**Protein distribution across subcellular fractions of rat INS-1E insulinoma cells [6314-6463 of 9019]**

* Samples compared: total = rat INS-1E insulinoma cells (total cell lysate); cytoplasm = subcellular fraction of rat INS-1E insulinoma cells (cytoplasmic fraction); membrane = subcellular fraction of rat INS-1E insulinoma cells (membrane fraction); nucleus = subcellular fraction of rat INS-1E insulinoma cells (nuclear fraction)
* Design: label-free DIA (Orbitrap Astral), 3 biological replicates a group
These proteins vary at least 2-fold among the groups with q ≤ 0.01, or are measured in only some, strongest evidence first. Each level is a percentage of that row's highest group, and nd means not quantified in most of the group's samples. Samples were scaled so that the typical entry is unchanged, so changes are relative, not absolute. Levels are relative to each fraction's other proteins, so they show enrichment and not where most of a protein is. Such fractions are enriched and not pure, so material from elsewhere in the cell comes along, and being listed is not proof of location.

Vacuolar protein sorting 13 homolog D (Vps13d): total = 49, cytoplasm = 32, membrane = 100, nucleus = 39; Serine/threonine-protein phosphatase 2A regulatory subunit B'' subunit gamma (Ppp2r3c): total = 23, cytoplasm = 26, membrane = 23, nucleus = 100; Lathosterol oxidase (Sc5d): total = 49, cytoplasm = nd, membrane = 100, nucleus = 23; E2F transcription factor 3 (E2f3): total = 41, cytoplasm = 26, membrane = 100, nucleus = 26; Sodium channel and clathrin linker 1 (Sclt1): total = 37, cytoplasm = 100, membrane = 20, nucleus = 46; Teashirt zinc finger homeobox 1 (Tshz1): total = 48, cytoplasm = 24, membrane = 100, nucleus = 41; Lariat debranching enzyme (Dbr1): total = 88, cytoplasm = 100, membrane = 44, nucleus = 28; Zinc finger and BTB domain-containing protein 7B (Zbtb7b): total = 32, cytoplasm = nd, membrane = 100, nucleus = 27; HIRA interacting protein 3 (Hirip3): total = 35, cytoplasm = 30, membrane = 100, nucleus = 37; Fam53a protein (Fam53a): total = 20, cytoplasm = 100, membrane = nd, nucleus = nd; Protein phosphatase 4, regulatory subunit 2 (Ppp4r2): total = 100, cytoplasm = 99, membrane = 85, nucleus = 27; Dystrophin (Dmd): total = 21, cytoplasm = nd, membrane = 45, nucleus = 100; MAP kinase-interacting serine/threonine-protein kinase 1 (Mknk1): total = 27, cytoplasm = 100, membrane = nd, nucleus = nd.
Ubiquinol-cytochrome-c reductase complex assembly factor 2 (Uqcc2): total = 36, cytoplasm = nd, membrane = 100, nucleus = 44; Serpin family B member 9 (Serpinb9): total = 28, cytoplasm = 100, membrane = nd, nucleus = nd; Mannosyl-oligosaccharide glucosidase (Mogs): total = 41, cytoplasm = nd, membrane = 100, nucleus = 47; DDB1 and CUL4 associated factor 17 (Dcaf17): total = 44, cytoplasm = 100, membrane = 18, nucleus = nd; Ras-related protein Rab-27B (Rab27b): total = 52, cytoplasm = 29, membrane = 62, nucleus = 100; Autophagy-related protein 101 (Atg101): total = 54, cytoplasm = 100, membrane = 28, nucleus = 28; Inhibitor of nuclear factor kappa-B kinase-interacting protein (Ikbip): total = 37, cytoplasm = nd, membrane = 100, nucleus = 20; Large ribosomal subunit protein uL1 (Rpl10a): total = 40, cytoplasm = 21, membrane = 45, nucleus = 100; Cilia and flagella associated protein 298 (Cfap298): total = 26, cytoplasm = 100, membrane = nd, nucleus = nd; Membrane associated guanylate kinase, WW and PDZ domain containing 2 (Magi2): total = 35, cytoplasm = 42, membrane = 18, nucleus = 100; DCN1-like protein (Dcun1d4): total = 57, cytoplasm = 100, membrane = 24, nucleus = 36; Dipeptidyl peptidase 1 (Ctsc): total = 48, cytoplasm = nd, membrane = 100, nucleus = 18; TNF receptor associated factor 7 (Traf7): total = 45, cytoplasm = 100, membrane = 24, nucleus = 66.
Glycogen synthase kinase-3 beta (Gsk3b): total = 43, cytoplasm = 100, membrane = 30, nucleus = 36; Ras-related protein Rap-2b (Rap2b): total = 31, cytoplasm = nd, membrane = 61, nucleus = 100; DNA polymerase epsilon catalytic subunit (Pole): total = 40, cytoplasm = 29, membrane = 73, nucleus = 100; Phosphoinositide 3-kinase regulatory subunit 4 (Pik3r4): total = 60, cytoplasm = 100, membrane = 60, nucleus = 29; A-type voltage-gated potassium channel KCND2 (Kcnd2): total = 29, cytoplasm = nd, membrane = 24, nucleus = 100; Activated RNA polymerase II transcriptional coactivator p15 (Sub1): total = 63, cytoplasm = 100, membrane = 94, nucleus = 25; Protein RFT1 homolog (Rft1): total = 47, cytoplasm = nd, membrane = 100, nucleus = 22; Large ribosomal subunit protein uL2m (Mrpl2): total = 48, cytoplasm = nd, membrane = 100, nucleus = 41; Steryl-sulfatase (Sts): total = 54, cytoplasm = nd, membrane = 100, nucleus = 22; E3 SUMO-protein ligase PIAS4 (Pias4): total = 48, cytoplasm = 28, membrane = 100, nucleus = 24; Large ribosomal subunit protein uL13 (Rpl13a): total = 40, cytoplasm = 26, membrane = 58, nucleus = 100; Protein BUD31 homolog (Bud31): total = 99, cytoplasm = 89, membrane = 32, nucleus = 100; DNA-directed RNA polymerase subunit (Polr1f): total = 32, cytoplasm = nd, membrane = 100, nucleus = 27.
Alpha-1,3-galactosyltransferase 2 (A3galt2): total = 54, cytoplasm = 18, membrane = 100, nucleus = 43; Tripartite motif-containing 9 (Trim9): total = 37, cytoplasm = 100, membrane = nd, nucleus = 22; AP-2 complex subunit alpha-2 (Ap2a2): total = 29, cytoplasm = 31, membrane = 27, nucleus = 100; Dual specificity phosphatase 28 (Dusp28): total = 24, cytoplasm = 100, membrane = nd, nucleus = nd; Neuronal cell adhesion molecule (Nrcam): total = 30, cytoplasm = nd, membrane = 26, nucleus = 100; Phospholipid-transporting ATPase (Atp11c): total = 27, cytoplasm = nd, membrane = 50, nucleus = 100; Dehydrodolichyl diphosphate synthase complex subunit NUS1 (Nus1): total = 29, cytoplasm = nd, membrane = 100, nucleus = 19; CCR4-NOT transcription complex, subunit 1 (Cnot1): total = 54, cytoplasm = 26, membrane = 100, nucleus = 72; Protein cornichon homolog 2 (Cnih2): total = 48, cytoplasm = nd, membrane = 100, nucleus = 15; X-ray repair cross complementing 5 (Xrcc5): total = 74, cytoplasm = 100, membrane = 65, nucleus = 29; Zinc finger CCCH type containing 12C (Zc3h12c): total = 58, cytoplasm = 100, membrane = 23, nucleus = 50; dual-specificity kinase (Dyrk1b): total = 44, cytoplasm = 100, membrane = 23, nucleus = 64; InaF motif containing 2 (Inafm2): total = 25, cytoplasm = nd, membrane = 100, nucleus = 21.
E3 ubiquitin-protein ligase BRE1B (Rnf40): total = 50, cytoplasm = 50, membrane = 100, nucleus = 27; Amyloid beta precursor like protein 1 (Aplp1): total = 29, cytoplasm = nd, membrane = 100, nucleus = 76; RNA-binding protein with multiple splicing (Rbpms): total = 59, cytoplasm = 100, membrane = 27, nucleus = 69; Potassium channel tetramerization domain containing 15 (Kctd15): total = 47, cytoplasm = 100, membrane = 30, nucleus = 29; Thymidylate synthase (Tyms): total = 33, cytoplasm = 100, membrane = nd, nucleus = nd; Glycerol-3-phosphate acyltransferase 1, mitochondrial (Gpam): total = 38, cytoplasm = nd, membrane = 100, nucleus = 51; Lipase maturation factor (Lmf1): total = 42, cytoplasm = nd, membrane = 100, nucleus = 30; Dystrobrevin (Dtna): total = 26, cytoplasm = 25, membrane = 25, nucleus = 100; Oxysterol-binding protein (Osbpl9): total = 94, cytoplasm = 100, membrane = 95, nucleus = 33; Optineurin (Optn): total = 30, cytoplasm = 100, membrane = nd, nucleus = 18; Amyloid beta precursor protein binding family B member 1 (Apbb1): total = 65, cytoplasm = 100, membrane = 29, nucleus = 49; Copper-transporting ATPase 1 (Atp7a): total = 35, cytoplasm = nd, membrane = 100, nucleus = 26; Lysosomal thioesterase PPT2 (Ppt2): total = 55, cytoplasm = nd, membrane = 100, nucleus = 26.
Protein NDRG4 (Ndrg4): total = 32, cytoplasm = 100, membrane = 24, nucleus = 23; Telomerase-binding protein EST1A (Smg6): total = 50, cytoplasm = 28, membrane = 83, nucleus = 100; BolA-like protein 1 (Bola1): total = 67, cytoplasm = 100, membrane = 66, nucleus = 16; non-specific serine/threonine protein kinase (Mast4): total = 51, cytoplasm = 100, membrane = 29, nucleus = 29; N-acyl-aliphatic-L-amino acid amidohydrolase (Acy1): total = 37, cytoplasm = 100, membrane = 14, nucleus = nd; AlkB homolog 4, lysine demethylase (Alkbh4): total = 22, cytoplasm = 100, membrane = nd, nucleus = nd; RING finger and CHY zinc finger domain-containing protein 1 (Rchy1): total = 46, cytoplasm = 100, membrane = nd, nucleus = 16; Phospholipid-transporting ATPase IC (Atp8b1): total = 30, cytoplasm = nd, membrane = 63, nucleus = 100; Aurora kinase A (Aurka): total = 32, cytoplasm = 69, membrane = 35, nucleus = 100; E3 ubiquitin-protein ligase RNF139 (Rnf139): total = 42, cytoplasm = nd, membrane = 100, nucleus = 26; KH domain-containing RNA-binding protein QKI (Qki): total = 41, cytoplasm = 25, membrane = 32, nucleus = 100; Cullin 7 (Cul7): total = 47, cytoplasm = 91, membrane = 27, nucleus = 100; Tissue factor pathway inhibitor (Tfpi): total = 53, cytoplasm = nd, membrane = 100, nucleus = 21.
Dihydroorotate dehydrogenase (quinone), mitochondrial (Dhodh): total = 61, cytoplasm = nd, membrane = 100, nucleus = 30; Signal transducing adapter molecule 2 (Stam2): total = 43, cytoplasm = 100, membrane = 28, nucleus = 23; Glutamine amidotransferase class 1 domain containing 3A (Gatd3a): total = 90, cytoplasm = nd, membrane = 100, nucleus = 32; Endothelin-1 (Edn1): total = 24, cytoplasm = nd, membrane = 60, nucleus = 100; Forkhead box protein P1 (Foxp1): total = 47, cytoplasm = 29, membrane = 100, nucleus = 64; Zinc finger protein 770 (Zfp770): total = 17, cytoplasm = nd, membrane = nd, nucleus = 100; Sphingolipid delta(4)-desaturase DES1 (Degs1): total = 49, cytoplasm = nd, membrane = 100, nucleus = 26; S100 calcium binding protein A13 (S100a13): total = 16, cytoplasm = 100, membrane = nd, nucleus = nd; WD repeat and SOCS box-containing protein 1 (Wsb1): total = 31, cytoplasm = 100, membrane = nd, nucleus = nd; Tenascin-R (Tnr): total = 37, cytoplasm = 22, membrane = 33, nucleus = 100; Protein ARV (Arv1): total = 32, cytoplasm = nd, membrane = 100, nucleus = 25; Ubiquinol-cytochrome c reductase complex assembly factor 4 (Uqcc4): total = 20, cytoplasm = nd, membrane = 100, nucleus = 22; Family with sequence similarity 193, member B (Fam193b): total = 52, cytoplasm = 24, membrane = 100, nucleus = 86.
Cytochrome P450 4F1 (Cyp4f1): total = 46, cytoplasm = nd, membrane = 100, nucleus = 16; Bax inhibitor 1 (Tmbim6): total = 50, cytoplasm = nd, membrane = 100, nucleus = 34; OTU domain-containing protein 3 (Otud3): total = 26, cytoplasm = 25, membrane = 36, nucleus = 100; Paired box 5 (Pax5): total = 19, cytoplasm = nd, membrane = 19, nucleus = 100; Tyrosine-protein kinase (Abl1): total = 75, cytoplasm = 100, membrane = 84, nucleus = 23; Mediator of RNA polymerase II transcription subunit 30 (Med30): total = 77, cytoplasm = 53, membrane = 100, nucleus = 20; Inositol polyphosphate multikinase (Ipmk): total = 51, cytoplasm = 100, membrane = 13, nucleus = nd; RIKEN cDNA 2510039O18 gene like (2510039O18Rikl): total = 52, cytoplasm = nd, membrane = 100, nucleus = 36; Staphylococcal nuclease domain-containing protein 1 (Snd1): total = 47, cytoplasm = 30, membrane = 100, nucleus = 30; UDP-N-acetylglucosamine transporter (Slc35a3): total = 43, cytoplasm = nd, membrane = 100, nucleus = 20; Ess-2 splicing factor homolog (Ess2): total = 35, cytoplasm = 18, membrane = 30, nucleus = 100; Potassium channel tetramerization domain containing 20 (Kctd20): total = 30, cytoplasm = 27, membrane = 33, nucleus = 100; Grainyhead-like transcription factor 1 (Grhl1): total = 56, cytoplasm = 61, membrane = 100, nucleus = 21.
Zinc finger protein 764 (Zfp764): total = 20, cytoplasm = nd, membrane = 31, nucleus = 100; Mediator of RNA polymerase II transcription subunit 13 (Med13l): total = 45, cytoplasm = 35, membrane = 100, nucleus = 25; Small ribosomal subunit protein bS6m (Mrps6): total = 31, cytoplasm = nd, membrane = 100, nucleus = 29; PHD finger-like domain-containing protein 5A (Phf5a): total = 53, cytoplasm = 51, membrane = 20, nucleus = 100; Phosphatidylinositol binding clathrin assembly protein (Picalm): total = 35, cytoplasm = 36, membrane = 28, nucleus = 100; MKS transition zone complex subunit 1 (Mks1): total = 40, cytoplasm = 28, membrane = 100, nucleus = 87; Prostaglandin F2 receptor negative regulator (Ptgfrn): total = 81, cytoplasm = 25, membrane = 83, nucleus = 100; Cytoplasmic polyadenylation element binding protein 2 (Cpeb2): total = 34, cytoplasm = 24, membrane = 29, nucleus = 100; Zinc finger protein 160 (Zfp160): total = 16, cytoplasm = nd, membrane = 15, nucleus = 100; Zinc finger MYND domain-containing protein 19 (Zmynd19): total = 37, cytoplasm = 100, membrane = 25, nucleus = 22; Calcium binding protein 39-like (Cab39l): total = 25, cytoplasm = 100, membrane = nd, nucleus = nd; Mitochondrial import inner membrane translocase subunit TIM23 (Timm23-ps8): total = 38, cytoplasm = nd, membrane = 80, nucleus = 100; Proline rich protein 2-like 1 (Prp2l1): total = 43, cytoplasm = nd, membrane = 100, nucleus = 30.
SPRY domain containing 3 (Spryd3): total = 36, cytoplasm = 52, membrane = 26, nucleus = 100; SPT4 homolog, DSIF elongation factor subunit (Supt4h1): total = 45, cytoplasm = 61, membrane = 20, nucleus = 100; Zinc fingers and homeoboxes protein 1 (Zhx1): total = 45, cytoplasm = 23, membrane = 100, nucleus = 36; Phosphatidate cytidylyltransferase, mitochondrial (Tamm41): total = 41, cytoplasm = nd, membrane = 100, nucleus = 42; CUGBP Elav-like family member 4 (Celf4): total = 48, cytoplasm = 29, membrane = 86, nucleus = 100; Centrosomal protein of 55 kDa (Cep55): total = 49, cytoplasm = 74, membrane = 28, nucleus = 100; RING-type E3 ubiquitin transferase (Birc2): total = 25, cytoplasm = 40, membrane = nd, nucleus = 100; R3H domain containing 2 (R3hdm2): total = 53, cytoplasm = 100, membrane = 30, nucleus = 28; Large ribosomal subunit protein uL14m (Mrpl14): total = 42, cytoplasm = nd, membrane = 100, nucleus = 36; Vacuolar protein sorting-associated protein 35 (Vps35): total = 56, cytoplasm = 40, membrane = 100, nucleus = 27; Cytoplasmic tRNA 2-thiolation protein 1 (Ctu1): total = 29, cytoplasm = 100, membrane = nd, nucleus = nd; G-substrate phosphatase inhibitor (Ppp1r17): total = 15, cytoplasm = 100, membrane = nd, nucleus = nd; Rho guanine nucleotide exchange factor 10 (Arhgef10): total = 25, cytoplasm = 100, membrane = nd, nucleus = nd.
Zinc finger protein 157 (Zfp157): total = 23, cytoplasm = 28, membrane = 18, nucleus = 100; Large ribosomal subunit protein bL9m (Mrpl9): total = 41, cytoplasm = nd, membrane = 100, nucleus = 52; Large ribosomal subunit protein mL41 (Mrpl41): total = 40, cytoplasm = nd, membrane = 100, nucleus = 56; HMG-box containing 4 (Hmgxb4): total = 28, cytoplasm = nd, membrane = 100, nucleus = 58; Discs large MAGUK scaffold protein 2 (Dlg2): total = 57, cytoplasm = 100, membrane = 28, nucleus = 56; Dymeclin (Dym): total = 70, cytoplasm = 58, membrane = 100, nucleus = 29; NELL2-interacting cell ontogeny regulator 1 (Nicol1): total = 22, cytoplasm = nd, membrane = 42, nucleus = 100; Acyl-coenzyme A oxidase (Acox3): total = 63, cytoplasm = nd, membrane = 100, nucleus = 27; BICD family-like cargo adapter 2 (Bicdl2): total = 21, cytoplasm = nd, membrane = 24, nucleus = 100; NLR family member X1 (Nlrx1): total = 32, cytoplasm = 10, membrane = 85, nucleus = 100; G patch domain containing 3 (Gpatch3): total = 16, cytoplasm = nd, membrane = nd, nucleus = 100; Glycoprotein-N-acetylgalactosamine 3-beta-galactosyltransferase 1 (C1galt1): total = 41, cytoplasm = nd, membrane = 100, nucleus = 40; Dmx-like 2 (Dmxl2): total = 57, cytoplasm = 100, membrane = 67, nucleus = 25.
Hermansky-Pudlak syndrome 3 protein homolog (Hps3): total = 63, cytoplasm = 100, membrane = 38, nucleus = 26; Iron-sulfur cluster assembly enzyme ISCU (Iscu): total = 96, cytoplasm = 79, membrane = 100, nucleus = 19; Serine incorporator 1 (Serinc1): total = 46, cytoplasm = 24, membrane = 71, nucleus = 100; Activin receptor type-1 (Acvr1): total = 50, cytoplasm = 23, membrane = 100, nucleus = 68; Ets2 repressor factor (Erf): total = 46, cytoplasm = 100, membrane = 31, nucleus = 27; Cysteine protease (Atg4c): total = 100, cytoplasm = 58, membrane = 97, nucleus = 25; Zinc finger protein 521 (Zfp521): total = 20, cytoplasm = nd, membrane = 34, nucleus = 100.